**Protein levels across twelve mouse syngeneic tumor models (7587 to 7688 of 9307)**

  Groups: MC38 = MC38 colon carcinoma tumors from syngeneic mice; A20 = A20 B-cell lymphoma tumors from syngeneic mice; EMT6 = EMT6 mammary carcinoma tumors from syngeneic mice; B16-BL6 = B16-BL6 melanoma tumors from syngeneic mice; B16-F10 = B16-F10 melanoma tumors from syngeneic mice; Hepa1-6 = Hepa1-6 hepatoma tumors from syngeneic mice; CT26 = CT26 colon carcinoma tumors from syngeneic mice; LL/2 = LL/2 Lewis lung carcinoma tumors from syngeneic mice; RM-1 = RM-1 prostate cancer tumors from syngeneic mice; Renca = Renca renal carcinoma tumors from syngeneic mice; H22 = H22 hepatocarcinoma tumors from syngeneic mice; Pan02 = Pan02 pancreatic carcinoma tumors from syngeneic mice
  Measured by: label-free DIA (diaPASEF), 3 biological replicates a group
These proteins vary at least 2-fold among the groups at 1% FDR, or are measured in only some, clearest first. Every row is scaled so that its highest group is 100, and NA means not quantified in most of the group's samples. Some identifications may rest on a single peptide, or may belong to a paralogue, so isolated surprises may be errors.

Gene	Accession	Description	MC38	A20	EMT6	B16-BL6	B16-F10	Hepa1-6	CT26	LL/2	RM-1	Renca	H22	Pan02
Lin37	Q9D8N6	Protein lin-37 homolog	61	100	41	34	31	58	95	44	62	37	82	59
Znf280d	Q68FE8	Zinc finger protein 280D	69	89	55	71	95	63	52	100	87	44	90	77
Sult1c2	Q9D939	Sulfotransferase 1C2	NA	NA	NA	NA	NA	15	NA	NA	NA	100	NA	NA
Ckap2l	Q7TS74	Cytoskeleton-associated protein 2-like	55	100	46	80	69	44	75	64	60	70	92	26
Npnt	Q91V88	Nephronectin	NA	10	NA	100	51	NA	NA	NA	24	NA	36	84
Arfgap1	Q9EPJ9	ADP-ribosylation factor GTPase-activating protein 1	51	38	49	57	62	55	52	45	100	66	48	52
Gigyf1	Q99MR1	GRB10-interacting GYF protein 1	72	91	52	41	42	100	85	72	61	75	94	49
Kpna1	Q60960	Importin subunit alpha-5	92	72	59	57	59	54	49	68	67	100	63	52
Tmed9	Q99KF1	Transmembrane emp24 domain-containing protein 9	24	46	71	35	100	30	63	49	62	62	46	43
Gimap9	G3X987	GTPase IMAP family member 9	30	100	55	19	20	57	39	36	20	27	58	46
IntS13	Q8QZV7	Integrator complex subunit 13	67	100	54	63	74	57	71	73	83	64	78	45
Gp5	O08742	Platelet glycoprotein V	58	21	77	21	100	30	73	33	12	49	19	22
Flvcr1	B2RXV4	Choline/ethanolamine transporter FLVCR1	66	58	59	71	77	47	65	94	39	44	100	41
Haspin	Q9Z0R0	Serine/threonine-protein kinase haspin	60	100	27	56	67	43	51	62	47	32	67	36
Prelid2	Q0VBB0	PRELI domain-containing protein 2	NA	24	46	100	58	64	NA	NA	NA	52	35	NA
Fmc1	Q9CR13	Protein FMC1 homolog	52	100	31	58	49	42	50	37	51	43	38	37
Ccdc85c	E9Q6B2	Coiled-coil domain-containing protein 85C	41	NA	45	91	72	42	NA	58	45	NA	100	64
Cdc27	A2A6Q5	Cell division cycle protein 27 homolog	81	60	41	65	52	72	62	82	77	55	100	52
Ccnf	P51944	Cyclin-F	67	100	19	27	23	12	32	45	39	23	28	13
Lancl3	Q8CD19	LanC-like protein 3	28	NA	31	NA	NA	NA	28	NA	100	NA	26	21
Slc35g1	Q8BY79	Solute carrier family 35 member G1	13	100	NA	51	65	19	22	77	14	26	NA	NA
Cmtr1	Q9DBC3	Cap-specific mRNA (nucleoside-2'-O-)-methyltransferase 1	75	83	75	49	53	69	89	83	100	62	95	65
Kdm5a	Q3UXZ9	Lysine-specific demethylase 5A	62	100	49	62	82	62	57	44	77	58	58	47
Cyb5b	Q9CQX2	Cytochrome b5 type B	60	60	60	65	100	55	70	74	47	78	34	54
Iqsec2	Q5DU25	IQ motif and SEC7 domain-containing protein 2	100	38	90	67	91	60	81	95	52	55	54	97
Crbn	Q8C7D2	Protein cereblon	67	62	77	73	38	100	63	44	44	44	81	65
Spp2	Q8K1I3	Secreted phosphoprotein 24	NA	23	46	28	33	26	34	NA	11	28	100	17
Gfap	P03995	Glial fibrillary acidic protein	39	27	58	61	100	16	56	49	57	40	25	65
Ift22	Q9DAI2	Intraflagellar transport protein 22 homolog	57	74	82	92	52	90	87	48	58	78	54	100
Dmd	P11531	Dystrophin	50	31	52	100	58	69	51	42	41	56	59	71
Pot1	Q91WC1	Protection of telomeres protein 1	54	100	52	64	80	33	63	51	42	61	43	49
Atg10	Q8R1P4	Ubiquitin-like-conjugating enzyme ATG10	32	16	26	46	29	43	32	40	42	48	25	100
Pdcd7	Q9WTY1	Programmed cell death protein 7	56	100	55	52	71	56	75	80	79	38	47	57
Atp5f1a	Q03265	ATP synthase F(1) complex subunit alpha, mitochondrial	45	65	45	83	100	42	52	50	54	46	38	41
Rapgef3	Q8VCC8	Rap guanine nucleotide exchange factor 3	39	44	61	91	100	41	39	29	36	35	42	68
Cnep1r1	Q3UJ81	Nuclear envelope phosphatase-regulatory subunit 1	51	76	69	73	100	44	69	94	78	44	39	87
Hnrnpa1	P49312	Heterogeneous nuclear ribonucleoprotein A1	58	71	71	63	83	56	56	58	100	43	59	73
Clmn	Q8C5W0	Calmin	33	24	100	63	62	31	30	17	26	35	45	22
Ncdn	Q9Z0E0	Neurochondrin	59	100	88	63	46	56	56	75	83	48	66	78
Ranbp3	Q9CT10	Ran-binding protein 3	42	66	65	77	60	62	62	59	97	60	100	37
Steep1	Q8VDP2	STING ER exit protein	70	100	41	57	55	58	55	57	73	67	63	40
Ranbp17	Q99NF8	Ran-binding protein 17	NA	64	NA	81	100	NA	NA	NA	NA	NA	NA	22
Mrps25	Q9D125	Small ribosomal subunit protein mS25	81	79	39	75	100	73	82	63	74	81	58	40
Mix23	Q8R3Q6	Protein MIX23	65	65	45	40	49	49	64	56	63	100	67	37
Nexn	Q7TPW1	Nexilin	63	23	62	56	83	20	60	100	56	24	26	58
Caskin1	Q6P9K8	Caskin-1	18	NA	NA	16	24	NA	NA	NA	NA	100	NA	NA
Chmp7	Q8R1T1	Charged multivesicular body protein 7	49	56	57	45	42	41	48	44	53	90	100	62
Stard8	Q8K031	StAR-related lipid transfer protein 8	41	54	60	25	63	40	14	25	36	40	48	100
Cyp21	P03940	Steroid 21-hydroxylase	NA	NA	NA	100	82	14	NA	NA	NA	50	NA	NA
Slc7a6os	Q7TPE5	Probable RNA polymerase II nuclear localization protein SLC7A6OS	51	94	69	48	49	100	65	59	72	76	51	42
Zfand6	Q9DCH6	AN1-type zinc finger protein 6	100	53	51	52	33	41	35	55	100	60	41	77
Stxbp4	Q9WV89	Syntaxin-binding protein 4	51	37	57	96	100	43	45	41	69	69	56	85
Rbm20	Q3UQS8	RNA-binding protein 20	NA	NA	68	72	92	NA	48	53	41	100	32	6
Znf106	O88466	Zinc finger protein 106	55	90	71	70	100	65	42	54	74	48	66	42
Mta2	Q9R190	Metastasis-associated protein MTA2	66	100	58	56	44	83	72	77	78	71	84	57
Zfyve19	Q9DAZ9	Abscission/NoCut checkpoint regulator	38	52	43	51	48	82	45	46	100	70	73	49
Tank	P70347	TRAF family member-associated NF-kappa-B activator	75	68	100	45	41	61	74	45	64	63	53	46
Ess2	O70279	Splicing factor ESS-2 homolog	46	100	48	76	90	44	47	63	92	82	43	52
Ttc9c	Q810A3	Tetratricopeptide repeat protein 9C	93	100	83	56	41	48	63	65	64	61	66	67
Ndufa11	Q9D8B4	NADH dehydrogenase [ubiquinone] 1 alpha subcomplex subunit 11	59	67	47	54	100	23	73	45	51	78	50	53
Pip4p1	Q3TWL2	Type 1 phosphatidylinositol 4,5-bisphosphate 4-phosphatase	100	58	63	95	87	48	70	72	41	83	53	79
Q8R092	Q8R092	Protein C1orf43 homolog	49	78	48	76	100	36	60	76	60	45	43	38
Oxsr1	Q6P9R2	Serine/threonine-protein kinase OSR1	72	61	64	51	44	76	75	100	71	57	72	67
Jph2	Q9ET78	Junctophilin-2	NA	NA	32	19	100	56	11	NA	22	10	37	65
Styx	Q60969	Serine/threonine/tyrosine-interacting protein	94	100	28	NA	NA	62	47	58	51	48	75	48
Agtrap	Q9WVK0	Type-1 angiotensin II receptor-associated protein	36	18	69	44	51	35	53	52	41	100	63	33
Scp2	P32020	Sterol carrier protein 2	87	83	87	68	96	56	53	79	65	100	46	71
Gapdhs	Q64467	Glyceraldehyde-3-phosphate dehydrogenase, testis-specific	61	49	77	100	89	55	40	32	40	69	63	39
Spire2	Q8K1S6	Protein spire homolog 2	53	18	76	NA	19	100	77	42	44	43	35	23
Virma	A2AIV2	Protein virilizer homolog	63	85	53	59	93	55	63	79	100	49	86	53
Micos10	Q7TNS2	MICOS complex subunit Mic10	22	43	50	100	91	34	67	55	32	72	95	47
Atp9b	P98195	Probable phospholipid-transporting ATPase IIB	46	54	65	57	67	41	59	58	48	100	41	51
Cep72	Q9D3R3	Centrosomal protein of 72 kDa	15	100	NA	40	74	80	64	NA	28	NA	62	NA
Atp5f1e	P56382	ATP synthase F(1) complex subunit epsilon, mitochondrial	55	62	42	100	80	45	57	49	42	52	40	44
Rgma	Q6PCX7	Repulsive guidance molecule A	100	NA	44	NA	NA	NA	26	13	NA	NA	NA	43
Ndufa4l2	Q4FZG9	NADH dehydrogenase [ubiquinone] 1 alpha subcomplex subunit 4-like 2	27	19	37	98	73	100	68	30	32	28	44	52
Jarid2	Q62315	Protein Jumonji	52	79	60	66	86	27	35	59	64	31	100	45
Rps25	P62852	Small ribosomal subunit protein eS25	100	71	76	44	35	79	81	73	85	45	78	52
Tiam2	Q6ZPF3	Rho guanine nucleotide exchange factor TIAM2	31	90	57	29	19	17	43	65	100	NA	66	41
Cnpy3	Q9DAU1	Protein canopy homolog 3	66	88	69	96	100	45	94	83	52	90	55	90
Gskip	Q8BGR8	GSK3B-interacting protein	44	48	60	20	35	58	54	39	59	54	45	100
Pitpnc1	Q8K4R4	Cytoplasmic phosphatidylinositol transfer protein 1	47	79	63	65	49	73	51	82	61	60	83	100
Six4	Q61321	Homeobox protein SIX4	29	NA	33	30	27	NA	27	100	74	38	51	75
Irf7	P70434	Interferon regulatory factor 7	21	62	52	20	NA	32	47	26	49	15	24	100
Ferry3	Q91YN0	FERRY endosomal RAB5 effector complex subunit 3	70	64	78	43	39	73	66	79	60	94	70	100
Dennd5a	Q6PAL8	DENN domain-containing protein 5A	63	39	76	80	67	62	56	52	64	47	53	100
Gins2	Q9D600	DNA replication complex GINS protein PSF2	77	60	41	48	34	55	66	69	53	71	100	28
Nudt9	Q8BVU5	ADP-ribose pyrophosphatase, mitochondrial	65	65	55	81	68	42	100	48	65	95	56	79
Cenpp	Q9CZ92	Centromere protein P	60	100	36	32	39	36	55	73	36	59	46	45
Tbp	P29037	TATA-box-binding protein	57	100	36	37	45	49	43	56	57	38	42	45
Haus8	Q99L00	HAUS augmin-like complex subunit 8	94	65	54	80	67	55	70	57	51	67	100	45
Hist1h2af	Q8CGP5	Histone H2A type 1-F	39	36	43	36	35	42	44	28	29	32	100	41
Ddx59	Q9DBN9	Probable ATP-dependent RNA helicase DDX59	69	84	46	83	76	71	80	77	41	64	100	73
Pias4	Q9JM05	E3 SUMO-protein ligase PIAS4	81	100	41	69	52	66	38	78	66	49	70	48
Mknk2	Q8CDB0	MAP kinase-interacting serine/threonine-protein kinase 2	40	100	28	64	80	54	29	46	20	41	61	72
Taf2	Q8C176	Transcription initiation factor TFIID subunit 2	95	100	60	58	64	61	67	57	77	45	65	56
Gucy1a1	Q9ERL9	Guanylate cyclase soluble subunit alpha-1	33	22	28	30	35	100	25	35	21	43	30	31
Metap2	O08663	Methionine aminopeptidase 2	67	79	89	100	42	100	93	75	83	82	72	57
Mea1	Q64327	Male-enhanced antigen 1	69	23	66	77	62	60	51	48	100	37	54	84
Ids	Q08890	Iduronate 2-sulfatase	100	38	46	87	89	56	44	84	26	54	83	77
Pin1	Q9QUR7	Peptidyl-prolyl cis-trans isomerase NIMA-interacting 1	63	100	52	60	51	60	52	60	76	36	79	49
Rpn2	Q9DBG6	Dolichyl-diphosphooligosaccharide--protein glycosyltransferase subunit 2	41	50	70	65	100	35	58	53	50	72	41	60